# Sphingolipids in paw skin of male C57BL/6J mice on low-fat, high-fat, serine/glycine-free high-fat diets and myriocin

Male C57BL/6J mice were kept for 24 weeks on a low-fat diet, a high-fat diet, or a serine/glycine-free high-fat diet, the last with or without myriocin (0.3 mg/kg every other day). Paw skin was freeze-clamped and analysed by targeted sphingolipid LC-MS/MS. Serine palmitoyltransferase normally condenses serine with palmitoyl-CoA to start sphingolipid synthesis. When serine is scarce it can use alanine instead, making 1-deoxysphingolipids, which lack the C1 hydroxyl and cannot be converted into complex sphingolipids. Myriocin inhibits serine palmitoyltransferase.

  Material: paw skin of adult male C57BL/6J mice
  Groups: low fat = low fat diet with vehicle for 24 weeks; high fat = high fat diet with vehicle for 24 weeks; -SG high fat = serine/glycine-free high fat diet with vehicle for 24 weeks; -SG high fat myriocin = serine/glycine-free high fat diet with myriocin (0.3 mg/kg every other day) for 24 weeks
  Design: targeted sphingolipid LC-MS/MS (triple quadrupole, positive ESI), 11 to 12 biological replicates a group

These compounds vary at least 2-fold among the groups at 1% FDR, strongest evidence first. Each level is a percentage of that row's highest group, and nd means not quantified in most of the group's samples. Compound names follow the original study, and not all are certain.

  Cer 18:0;O/18:0	low fat = 34, high fat = 40, -SG high fat = 100, -SG high fat myriocin = 65
  Cer 18:1;O2/18:0	low fat = 95, high fat = 100, -SG high fat = 74, -SG high fat myriocin = 40
  Cer 18:1;O/18:0	low fat = 34, high fat = 61, -SG high fat = 100, -SG high fat myriocin = 74
  Cer 18:1;O2/24:1	low fat = 100, high fat = 75, -SG high fat = 72, -SG high fat myriocin = 37
  Cer 18:1;O/24:1	low fat = 47, high fat = 44, -SG high fat = 100, -SG high fat myriocin = 66
  Cer 18:1;O/22:0	low fat = 54, high fat = 45, -SG high fat = 100, -SG high fat myriocin = 83

The 1-deoxy species, written with a single oxygen (;O), such as deoxy-dihydroceramide 18:0/18:0 and deoxyceramides 18:1/18:0, 22:0 and 24:1, are highest on the serine/glycine-free high-fat diet and are lower with myriocin. Canonical ceramides (;O2), such as Cer 18:1/18:0 and 18:1/24:1, go the other way: they are lower without dietary serine and glycine and lowest with myriocin. This fits serine palmitoyltransferase switching from serine to alanine, and myriocin partly blocking the enzyme.